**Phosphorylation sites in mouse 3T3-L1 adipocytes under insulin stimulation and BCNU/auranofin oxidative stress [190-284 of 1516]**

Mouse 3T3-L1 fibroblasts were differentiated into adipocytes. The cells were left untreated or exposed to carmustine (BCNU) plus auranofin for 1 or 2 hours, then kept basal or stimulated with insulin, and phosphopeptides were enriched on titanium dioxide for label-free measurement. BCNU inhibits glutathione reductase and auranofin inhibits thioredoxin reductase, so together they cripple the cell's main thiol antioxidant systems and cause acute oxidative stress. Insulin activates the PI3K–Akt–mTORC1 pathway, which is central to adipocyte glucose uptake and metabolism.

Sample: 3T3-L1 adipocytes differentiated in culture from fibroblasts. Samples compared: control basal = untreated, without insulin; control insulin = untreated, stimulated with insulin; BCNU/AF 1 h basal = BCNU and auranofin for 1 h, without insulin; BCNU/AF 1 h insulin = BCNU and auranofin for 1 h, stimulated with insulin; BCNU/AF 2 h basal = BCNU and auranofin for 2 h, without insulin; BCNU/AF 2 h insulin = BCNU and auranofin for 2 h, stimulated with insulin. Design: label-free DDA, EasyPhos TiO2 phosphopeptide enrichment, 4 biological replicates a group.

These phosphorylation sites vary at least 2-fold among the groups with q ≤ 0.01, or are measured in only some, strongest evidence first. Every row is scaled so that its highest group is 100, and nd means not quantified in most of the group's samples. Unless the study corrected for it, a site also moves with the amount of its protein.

- Pum1 S209, Pumilio homolog 1 [Q80U78]; control basal = 15, control insulin = 100, BCNU/AF 1 h basal = 15, BCNU/AF 1 h insulin = 97, BCNU/AF 2 h basal = 21, BCNU/AF 2 h insulin = 74
- Gab2 S211, GRB2-associated-binding protein 2 [Q9Z1S8]; control basal = 24, control insulin = 93, BCNU/AF 1 h basal = 22, BCNU/AF 1 h insulin = 100, BCNU/AF 2 h basal = 24, BCNU/AF 2 h insulin = 86
- Rrn3 S42, RNA polymerase I-specific transcription initiation factor RRN3 [B2RS91]; control basal = 16, control insulin = 100, BCNU/AF 1 h basal = 24, BCNU/AF 1 h insulin = 91, BCNU/AF 2 h basal = 34, BCNU/AF 2 h insulin = 79
- Pcm1 S93, Pericentriolar material 1 protein [Q9R0L6]; control basal = 19, control insulin = 23, BCNU/AF 1 h basal = 31, BCNU/AF 1 h insulin = 18, BCNU/AF 2 h basal = 99, BCNU/AF 2 h insulin = 100
- Pxn S83, Paxillin [Q8VI36]; control basal = 22, control insulin = 72, BCNU/AF 1 h basal = 23, BCNU/AF 1 h insulin = 80, BCNU/AF 2 h basal = 27, BCNU/AF 2 h insulin = 100
- Pdap1 S176, 28 kDa heat- and acid-stable phosphoprotein [Q3UHX2]; control basal = 19, control insulin = 82, BCNU/AF 1 h basal = 28, BCNU/AF 1 h insulin = 85, BCNU/AF 2 h basal = 28, BCNU/AF 2 h insulin = 100
- Rps6ka4 T687, Ribosomal protein S6 kinase alpha-4 [Q9Z2B9]; control basal = 16, control insulin = 23, BCNU/AF 1 h basal = 24, BCNU/AF 1 h insulin = 33, BCNU/AF 2 h basal = 66, BCNU/AF 2 h insulin = 100
- Rgcc S97, Regulator of cell cycle RGCC [Q9DBX1]; control basal = 19, control insulin = 61, BCNU/AF 1 h basal = 29, BCNU/AF 1 h insulin = 64, BCNU/AF 2 h basal = 33, BCNU/AF 2 h insulin = 100
- Phf14 S828, PHD finger protein 14 [Q9D4H9]; control basal = 12, control insulin = 86, BCNU/AF 1 h basal = 23, BCNU/AF 1 h insulin = 88, BCNU/AF 2 h basal = 41, BCNU/AF 2 h insulin = 100
- Fam13a S322, Protein FAM13A [Q8BGI4]; control basal = 20, control insulin = 92, BCNU/AF 1 h basal = 23, BCNU/AF 1 h insulin = 98, BCNU/AF 2 h basal = 36, BCNU/AF 2 h insulin = 100
- Iws1 S666, Protein IWS1 homolog [Q8C1D8]; control basal = nd, control insulin = 63, BCNU/AF 1 h basal = 8, BCNU/AF 1 h insulin = 57, BCNU/AF 2 h basal = 23, BCNU/AF 2 h insulin = 100
- Rhbdf2 S298, Inactive rhomboid protein 2 [Q80WQ6]; control basal = nd, control insulin = 47, BCNU/AF 1 h basal = 15, BCNU/AF 1 h insulin = 57, BCNU/AF 2 h basal = 46, BCNU/AF 2 h insulin = 100
- Fkbp15 S344, FK506-binding protein 15 [Q6P9Q6]; control basal = 11, control insulin = 100, BCNU/AF 1 h basal = 14, BCNU/AF 1 h insulin = 90, BCNU/AF 2 h basal = 19, BCNU/AF 2 h insulin = 66
- Fasn S980, Fatty acid synthase [P19096]; control basal = 8, control insulin = 20, BCNU/AF 1 h basal = 7, BCNU/AF 1 h insulin = 43, BCNU/AF 2 h basal = 9, BCNU/AF 2 h insulin = 100
- Tra2a S237, Transformer-2 protein homolog alpha [Q6PFR5]; control basal = 13, control insulin = 65, BCNU/AF 1 h basal = 16, BCNU/AF 1 h insulin = 60, BCNU/AF 2 h basal = 34, BCNU/AF 2 h insulin = 100
- Rps6ka3 S369, Ribosomal protein S6 kinase alpha-3 [P18654]; control basal = 17, control insulin = 85, BCNU/AF 1 h basal = 25, BCNU/AF 1 h insulin = 88, BCNU/AF 2 h basal = 29, BCNU/AF 2 h insulin = 100
- Gorasp2 T222, Golgi reassembly-stacking protein 2 [Q99JX3]; control basal = 7, control insulin = 38, BCNU/AF 1 h basal = 13, BCNU/AF 1 h insulin = 44, BCNU/AF 2 h basal = 18, BCNU/AF 2 h insulin = 100
- Gigyf1 S28, GRB10-interacting GYF protein 1 [Q99MR1]; control basal = 16, control insulin = 49, BCNU/AF 1 h basal = 16, BCNU/AF 1 h insulin = 67, BCNU/AF 2 h basal = 18, BCNU/AF 2 h insulin = 100
- Cep170 S1150, Centrosomal protein of 170 kDa [Q6A065]; control basal = 17, control insulin = 100, BCNU/AF 1 h basal = 18, BCNU/AF 1 h insulin = 93, BCNU/AF 2 h basal = 25, BCNU/AF 2 h insulin = 94
- Fam8a1 S27, Family with sequence similarity 8, member A1 [Q3URQ4]; control basal = 11, control insulin = 49, BCNU/AF 1 h basal = 28, BCNU/AF 1 h insulin = 51, BCNU/AF 2 h basal = 32, BCNU/AF 2 h insulin = 100
- Gga2 S414, ADP-ribosylation factor-binding protein GGA2 [Q6P5E6]; control basal = 2, control insulin = 47, BCNU/AF 1 h basal = 3, BCNU/AF 1 h insulin = 66, BCNU/AF 2 h basal = 8, BCNU/AF 2 h insulin = 100
- Mtx3 S311, Metaxin [D3YTP3]; control basal = 11, control insulin = 66, BCNU/AF 1 h basal = 22, BCNU/AF 1 h insulin = 61, BCNU/AF 2 h basal = 39, BCNU/AF 2 h insulin = 100
- Gab1 S420, GRB2-associated-binding protein 1 [Q9QYY0]; control basal = 16, control insulin = 100, BCNU/AF 1 h basal = 20, BCNU/AF 1 h insulin = 91, BCNU/AF 2 h basal = 17, BCNU/AF 2 h insulin = 90
- Hspa4 T540, Heat shock 70 kDa protein 4 [Q61316]; control basal = 20, control insulin = 46, BCNU/AF 1 h basal = 27, BCNU/AF 1 h insulin = 50, BCNU/AF 2 h basal = 44, BCNU/AF 2 h insulin = 100
- Srrm2 S1355, Serine/arginine repetitive matrix protein 2 [Q8BTI8]; control basal = 26, control insulin = 17, BCNU/AF 1 h basal = 26, BCNU/AF 1 h insulin = 20, BCNU/AF 2 h basal = 100, BCNU/AF 2 h insulin = 78
- Trim33 S1134, E3 ubiquitin-protein ligase TRIM33 [Q99PP7]; control basal = 18, control insulin = 89, BCNU/AF 1 h basal = 23, BCNU/AF 1 h insulin = 82, BCNU/AF 2 h basal = 32, BCNU/AF 2 h insulin = 100
- Ndrg3 S331, Protein NDRG3 [Q9QYF9]; control basal = 16, control insulin = 100, BCNU/AF 1 h basal = 13, BCNU/AF 1 h insulin = 91, BCNU/AF 2 h basal = 18, BCNU/AF 2 h insulin = 95
- Sos1 S1123, Son of sevenless homolog 1 [Q62245]; control basal = 14, control insulin = 57, BCNU/AF 1 h basal = 21, BCNU/AF 1 h insulin = 53, BCNU/AF 2 h basal = 20, BCNU/AF 2 h insulin = 100
- Ubap2l S436, Ubiquitin-associated protein 2-like [Q80X50]; control basal = 18, control insulin = 86, BCNU/AF 1 h basal = 16, BCNU/AF 1 h insulin = 90, BCNU/AF 2 h basal = 16, BCNU/AF 2 h insulin = 100
- Aup1 S290, Ancient ubiquitous protein 1 [P70295]; control basal = 16, control insulin = 58, BCNU/AF 1 h basal = 24, BCNU/AF 1 h insulin = 57, BCNU/AF 2 h basal = 36, BCNU/AF 2 h insulin = 100
- Mtmr6 S585, Phosphatidylinositol-3,5-bisphosphate 3-phosphatase MTMR6 [Q8VE11]; control basal = 27, control insulin = 100, BCNU/AF 1 h basal = 23, BCNU/AF 1 h insulin = 86, BCNU/AF 2 h basal = 25, BCNU/AF 2 h insulin = 61
- Araf S255, Serine/threonine-protein kinase A-Raf [P04627]; control basal = 54, control insulin = 100, BCNU/AF 1 h basal = 41, BCNU/AF 1 h insulin = 93, BCNU/AF 2 h basal = 26, BCNU/AF 2 h insulin = 55
- Eif4ebp1 T36, Eukaryotic translation initiation factor 4E-binding protein 1 [Q60876]; control basal = 22, control insulin = 100, BCNU/AF 1 h basal = 27, BCNU/AF 1 h insulin = 93, BCNU/AF 2 h basal = 35, BCNU/AF 2 h insulin = 72
- Cast S219, Calpastatin [P51125]; control basal = 25, control insulin = 61, BCNU/AF 1 h basal = 28, BCNU/AF 1 h insulin = 65, BCNU/AF 2 h basal = 39, BCNU/AF 2 h insulin = 100
- Scrib S821, Protein scribble homolog [Q80U72]; control basal = 20, control insulin = 84, BCNU/AF 1 h basal = 23, BCNU/AF 1 h insulin = 73, BCNU/AF 2 h basal = 19, BCNU/AF 2 h insulin = 100
- Rps6ka1 S352, Ribosomal protein S6 kinase alpha-1 [P18653]; control basal = 10, control insulin = 67, BCNU/AF 1 h basal = 24, BCNU/AF 1 h insulin = 78, BCNU/AF 2 h basal = 5, BCNU/AF 2 h insulin = 100
- Ric1 S1036, Guanine nucleotide exchange factor subunit RIC1 [Q69ZJ7]; control basal = 17, control insulin = 53, BCNU/AF 1 h basal = 35, BCNU/AF 1 h insulin = 49, BCNU/AF 2 h basal = 80, BCNU/AF 2 h insulin = 100
- Ybx3 S328, Y-box-binding protein 3 [Q9JKB3]; control basal = 68, control insulin = 25, BCNU/AF 1 h basal = 96, BCNU/AF 1 h insulin = 26, BCNU/AF 2 h basal = 100, BCNU/AF 2 h insulin = 42
- Vamp3 S48, Vesicle-associated membrane protein 3 [P63024]; control basal = 23, control insulin = 88, BCNU/AF 1 h basal = 23, BCNU/AF 1 h insulin = 87, BCNU/AF 2 h basal = 24, BCNU/AF 2 h insulin = 100
- Dock7 S2119, Dedicator of cytokinesis protein 7 [Q8R1A4]; control basal = nd, control insulin = 100, BCNU/AF 1 h basal = 13, BCNU/AF 1 h insulin = nd, BCNU/AF 2 h basal = 12, BCNU/AF 2 h insulin = 39
- Tfeb S108, Transcription factor EB [Q9R210]; control basal = 85, control insulin = 100, BCNU/AF 1 h basal = 48, BCNU/AF 1 h insulin = 73, BCNU/AF 2 h basal = 23, BCNU/AF 2 h insulin = 29
- Zfyve16 S310, Zinc finger FYVE domain-containing protein 16 [Q80U44]; control basal = 26, control insulin = 64, BCNU/AF 1 h basal = 25, BCNU/AF 1 h insulin = 74, BCNU/AF 2 h basal = 28, BCNU/AF 2 h insulin = 100
- Tbc1d15 S662, TBC1 domain family member 15 [Q9CXF4]; control basal = 12, control insulin = 66, BCNU/AF 1 h basal = 16, BCNU/AF 1 h insulin = 71, BCNU/AF 2 h basal = nd, BCNU/AF 2 h insulin = 100
- Nup153 S339, Nuclear pore complex protein Nup153 [E9Q3G8]; control basal = 10, control insulin = 63, BCNU/AF 1 h basal = 19, BCNU/AF 1 h insulin = 70, BCNU/AF 2 h basal = 14, BCNU/AF 2 h insulin = 100
- Tnks1bp1 T1025, 182 kDa tankyrase-1-binding protein [P58871]; control basal = 3, control insulin = 23, BCNU/AF 1 h basal = 7, BCNU/AF 1 h insulin = 26, BCNU/AF 2 h basal = 11, BCNU/AF 2 h insulin = 100
- Lmtk2 S615, Serine/threonine-protein kinase LMTK2 [Q3TYD6]; control basal = 2, control insulin = 25, BCNU/AF 1 h basal = 3, BCNU/AF 1 h insulin = 57, BCNU/AF 2 h basal = 3, BCNU/AF 2 h insulin = 100
- Trafd1 S450, TRAF-type zinc finger domain-containing protein 1 [Q3UDK1]; control basal = nd, control insulin = 100, BCNU/AF 1 h basal = 9, BCNU/AF 1 h insulin = 61, BCNU/AF 2 h basal = nd, BCNU/AF 2 h insulin = 25
- Sipa1l1 T1552, Signal-induced proliferation-associated 1-like protein 1 [Q8C0T5]; control basal = 15, control insulin = 74, BCNU/AF 1 h basal = 16, BCNU/AF 1 h insulin = 83, BCNU/AF 2 h basal = 9, BCNU/AF 2 h insulin = 100
- Zmynd8 S400, Zinc finger, MYND-type containing 8 [A2A482]; control basal = 11, control insulin = 61, BCNU/AF 1 h basal = 11, BCNU/AF 1 h insulin = 64, BCNU/AF 2 h basal = 56, BCNU/AF 2 h insulin = 100
- Fchsd2 S669, F-BAR and double SH3 domains protein 2 [Q3USJ8]; control basal = 15, control insulin = 69, BCNU/AF 1 h basal = 17, BCNU/AF 1 h insulin = 73, BCNU/AF 2 h basal = 22, BCNU/AF 2 h insulin = 100
- Plpp6 S24, Polyisoprenoid diphosphate/phosphate phosphohydrolase PLPP6 [Q9D4F2]; control basal = 11, control insulin = 60, BCNU/AF 1 h basal = 10, BCNU/AF 1 h insulin = 89, BCNU/AF 2 h basal = nd, BCNU/AF 2 h insulin = 100
- Mfsd8 S18, Major facilitator superfamily domain-containing protein 8 [Q8BH31]; control basal = 9, control insulin = 38, BCNU/AF 1 h basal = nd, BCNU/AF 1 h insulin = 52, BCNU/AF 2 h basal = nd, BCNU/AF 2 h insulin = 100
- Gab2 S532, GRB2-associated-binding protein 2 [Q9Z1S8]; control basal = nd, control insulin = 43, BCNU/AF 1 h basal = nd, BCNU/AF 1 h insulin = 51, BCNU/AF 2 h basal = 11, BCNU/AF 2 h insulin = 100
- Tex264 S243, Testis-expressed protein 264 homolog [E9Q137]; control basal = 25, control insulin = 61, BCNU/AF 1 h basal = 31, BCNU/AF 1 h insulin = 64, BCNU/AF 2 h basal = 30, BCNU/AF 2 h insulin = 100
- Ccdc9b S138, Coiled-coil domain-containing protein 9B [A3KGF9]; control basal = nd, control insulin = 59, BCNU/AF 1 h basal = 19, BCNU/AF 1 h insulin = 58, BCNU/AF 2 h basal = 19, BCNU/AF 2 h insulin = 100
- Tacc2 T521, Transforming acidic coiled-coil-containing protein 2 [Q9JJG0]; control basal = nd, control insulin = 46, BCNU/AF 1 h basal = nd, BCNU/AF 1 h insulin = 56, BCNU/AF 2 h basal = 9, BCNU/AF 2 h insulin = 100
- Irs1 S325, Insulin receptor substrate 1 [P35569]; control basal = 17, control insulin = 91, BCNU/AF 1 h basal = 20, BCNU/AF 1 h insulin = 72, BCNU/AF 2 h basal = 15, BCNU/AF 2 h insulin = 100
- Tns1 S572, Tensin-1 [E9Q0S6]; control basal = 5, control insulin = 100, BCNU/AF 1 h basal = nd, BCNU/AF 1 h insulin = 68, BCNU/AF 2 h basal = 5, BCNU/AF 2 h insulin = 71
- Fam8a1 S45, Family with sequence similarity 8, member A1 [Q3URQ4]; control basal = 14, control insulin = 60, BCNU/AF 1 h basal = 20, BCNU/AF 1 h insulin = 61, BCNU/AF 2 h basal = 18, BCNU/AF 2 h insulin = 100
- Iqsec1 S223, IQ motif and SEC7 domain-containing protein 1 [Q8R0S2]; control basal = 6, control insulin = 48, BCNU/AF 1 h basal = nd, BCNU/AF 1 h insulin = 49, BCNU/AF 2 h basal = nd, BCNU/AF 2 h insulin = 100
- Atrx S586, Transcriptional regulator ATRX [Q61687]; control basal = 100, control insulin = nd, BCNU/AF 1 h basal = 96, BCNU/AF 1 h insulin = 20, BCNU/AF 2 h basal = 80, BCNU/AF 2 h insulin = 27
- Larp1 T765, La-related protein 1 [Q6ZQ58]; control basal = 19, control insulin = 100, BCNU/AF 1 h basal = 25, BCNU/AF 1 h insulin = 86, BCNU/AF 2 h basal = 25, BCNU/AF 2 h insulin = 92
- Ndrg1 T328, Protein NDRG1 [Q62433]; control basal = 16, control insulin = 100, BCNU/AF 1 h basal = 11, BCNU/AF 1 h insulin = nd, BCNU/AF 2 h basal = 17, BCNU/AF 2 h insulin = nd
- Tns2 S1003, Tensin-2 [Q8CGB6]; control basal = 16, control insulin = 57, BCNU/AF 1 h basal = 18, BCNU/AF 1 h insulin = 63, BCNU/AF 2 h basal = 24, BCNU/AF 2 h insulin = 100
- Lpin1 S923, Phosphatidate phosphatase LPIN1 [Q91ZP3]; control basal = 19, control insulin = 95, BCNU/AF 1 h basal = 19, BCNU/AF 1 h insulin = 100, BCNU/AF 2 h basal = 31, BCNU/AF 2 h insulin = 77
- Psmf1 S189, Proteasome inhibitor PI31 subunit [Q8BHL8]; control basal = 13, control insulin = 36, BCNU/AF 1 h basal = 11, BCNU/AF 1 h insulin = 39, BCNU/AF 2 h basal = 27, BCNU/AF 2 h insulin = 100
- Trio S2458 and/or S2462, Triple functional domain protein [Q0KL02]; control basal = 15, control insulin = 63, BCNU/AF 1 h basal = 20, BCNU/AF 1 h insulin = 68, BCNU/AF 2 h basal = 34, BCNU/AF 2 h insulin = 100
- Asap1 S858, Arf-GAP with SH3 domain, ANK repeat and PH domain-containing protein 1 [Q9QWY8]; control basal = 20, control insulin = 68, BCNU/AF 1 h basal = 22, BCNU/AF 1 h insulin = 68, BCNU/AF 2 h basal = 30, BCNU/AF 2 h insulin = 100
- Dlc1 S129, Rho GTPase-activating protein 7 [Q9R0Z9]; control basal = 25, control insulin = 73, BCNU/AF 1 h basal = 29, BCNU/AF 1 h insulin = 78, BCNU/AF 2 h basal = 37, BCNU/AF 2 h insulin = 100
- Srrm2 S300, Serine/arginine repetitive matrix protein 2 [Q8BTI8]; control basal = 100, control insulin = nd, BCNU/AF 1 h basal = nd, BCNU/AF 1 h insulin = 7, BCNU/AF 2 h basal = nd, BCNU/AF 2 h insulin = nd
- Ei24 S330, Etoposide-induced protein 2.4 [Q61070]; control basal = 15, control insulin = 56, BCNU/AF 1 h basal = 28, BCNU/AF 1 h insulin = 61, BCNU/AF 2 h basal = 17, BCNU/AF 2 h insulin = 100
- Champ1 S532, Chromosome alignment-maintaining phosphoprotein 1 [Q8K327]; control basal = 25, control insulin = 60, BCNU/AF 1 h basal = 31, BCNU/AF 1 h insulin = 69, BCNU/AF 2 h basal = 50, BCNU/AF 2 h insulin = 100
- Tbc1d4 S598, TBC1 domain family member 4 [Q8BYJ6]; control basal = 100, control insulin = 25, BCNU/AF 1 h basal = 84, BCNU/AF 1 h insulin = 26, BCNU/AF 2 h basal = 89, BCNU/AF 2 h insulin = 22
- Wdr59 S603, GATOR2 complex protein WDR59 [Q8C0M0]; control basal = 27, control insulin = 100, BCNU/AF 1 h basal = 25, BCNU/AF 1 h insulin = 98, BCNU/AF 2 h basal = 21, BCNU/AF 2 h insulin = 57
- Trappc9 S953, Trafficking protein particle complex subunit 9 [Q3U0M1]; control basal = 22, control insulin = 50, BCNU/AF 1 h basal = 42, BCNU/AF 1 h insulin = 59, BCNU/AF 2 h basal = 63, BCNU/AF 2 h insulin = 100
- Sos1 S1120, Son of sevenless homolog 1 [Q62245]; control basal = 17, control insulin = 62, BCNU/AF 1 h basal = 25, BCNU/AF 1 h insulin = 69, BCNU/AF 2 h basal = 26, BCNU/AF 2 h insulin = 100
- Trappc12 S338, Trafficking protein particle complex subunit 12 [Q8K2L8]; control basal = 21, control insulin = 77, BCNU/AF 1 h basal = 32, BCNU/AF 1 h insulin = 75, BCNU/AF 2 h basal = 50, BCNU/AF 2 h insulin = 100
- Map4k4 S894, Mitogen-activated protein kinase kinase kinase kinase 4 [P97820]; control basal = 68, control insulin = 19, BCNU/AF 1 h basal = 100, BCNU/AF 1 h insulin = 28, BCNU/AF 2 h basal = 90, BCNU/AF 2 h insulin = 38
- Plin1 S130, Perilipin-1 [Q8CGN5]; control basal = 44, control insulin = 22, BCNU/AF 1 h basal = 82, BCNU/AF 1 h insulin = 30, BCNU/AF 2 h basal = 100, BCNU/AF 2 h insulin = 66
- Znrf2 S18, E3 ubiquitin-protein ligase ZNRF2 [Q71FD5]; control basal = 28, control insulin = 95, BCNU/AF 1 h basal = 33, BCNU/AF 1 h insulin = 100, BCNU/AF 2 h basal = 32, BCNU/AF 2 h insulin = 100
- Gtf2f1 S433, General transcription factor IIF subunit 1 [Q3THK3]; control basal = 100, control insulin = 16, BCNU/AF 1 h basal = 74, BCNU/AF 1 h insulin = 23, BCNU/AF 2 h basal = 81, BCNU/AF 2 h insulin = 13
- Pex14 S232, Peroxisomal membrane protein PEX14 [Q9R0A0]; control basal = 13, control insulin = 52, BCNU/AF 1 h basal = 15, BCNU/AF 1 h insulin = 59, BCNU/AF 2 h basal = 27, BCNU/AF 2 h insulin = 100
- Tanc2 S1449, Protein TANC2 [A2A690]; control basal = 15, control insulin = 92, BCNU/AF 1 h basal = 17, BCNU/AF 1 h insulin = 77, BCNU/AF 2 h basal = 29, BCNU/AF 2 h insulin = 100
- Mapk8ip3 S603, C-Jun-amino-terminal kinase-interacting protein 3 [Q9ESN9]; control basal = nd, control insulin = 82, BCNU/AF 1 h basal = 14, BCNU/AF 1 h insulin = 83, BCNU/AF 2 h basal = nd, BCNU/AF 2 h insulin = 100
- Kat7 S52, Histone acetyltransferase KAT7 [Q5SVQ0]; control basal = 10, control insulin = 61, BCNU/AF 1 h basal = 17, BCNU/AF 1 h insulin = 48, BCNU/AF 2 h basal = 31, BCNU/AF 2 h insulin = 100
- Sf3b1 S190, Splicing factor 3B subunit 1 [Q99NB9]; control basal = 92, control insulin = nd, BCNU/AF 1 h basal = 100, BCNU/AF 1 h insulin = nd, BCNU/AF 2 h basal = 85, BCNU/AF 2 h insulin = 19
- Ehbp1l1 S1460, EH domain-binding protein 1-like protein 1 [Q99MS7]; control basal = 20, control insulin = 93, BCNU/AF 1 h basal = 25, BCNU/AF 1 h insulin = 100, BCNU/AF 2 h basal = 20, BCNU/AF 2 h insulin = 77
- Atg2b S1741, Autophagy-related protein 2 homolog B [Q80XK6]; control basal = 17, control insulin = 65, BCNU/AF 1 h basal = nd, BCNU/AF 1 h insulin = 70, BCNU/AF 2 h basal = nd, BCNU/AF 2 h insulin = 100
- Chd8 S2040, Chromodomain-helicase-DNA-binding protein 8 [Q09XV5]; control basal = nd, control insulin = 78, BCNU/AF 1 h basal = 13, BCNU/AF 1 h insulin = 69, BCNU/AF 2 h basal = 29, BCNU/AF 2 h insulin = 100
- Plin1 S81, Perilipin-1 [Q8CGN5]; control basal = 53, control insulin = 15, BCNU/AF 1 h basal = 84, BCNU/AF 1 h insulin = 19, BCNU/AF 2 h basal = 100, BCNU/AF 2 h insulin = 27
- Hdac6 S21, Protein deacetylase HDAC6 [Q9Z2V5]; control basal = 25, control insulin = 58, BCNU/AF 1 h basal = 22, BCNU/AF 1 h insulin = 59, BCNU/AF 2 h basal = 25, BCNU/AF 2 h insulin = 100
- Mylk S1795, Myosin light chain kinase, smooth muscle [Q6PDN3]; control basal = 18, control insulin = 37, BCNU/AF 1 h basal = 23, BCNU/AF 1 h insulin = 38, BCNU/AF 2 h basal = 37, BCNU/AF 2 h insulin = 100
- Cnbp S49, CCHC-type zinc finger nucleic acid binding protein [P53996]; control basal = 15, control insulin = 82, BCNU/AF 1 h basal = 19, BCNU/AF 1 h insulin = 100, BCNU/AF 2 h basal = 36, BCNU/AF 2 h insulin = 86
- Phf8 S984, Histone lysine demethylase PHF8 [Q80TJ7]; control basal = nd, control insulin = 88, BCNU/AF 1 h basal = 16, BCNU/AF 1 h insulin = 75, BCNU/AF 2 h basal = 40, BCNU/AF 2 h insulin = 100
- Stk11ip S422, Serine/threonine-protein kinase 11-interacting protein [Q3TAA7]; control basal = 15, control insulin = 100, BCNU/AF 1 h basal = 15, BCNU/AF 1 h insulin = 87, BCNU/AF 2 h basal = 24, BCNU/AF 2 h insulin = 77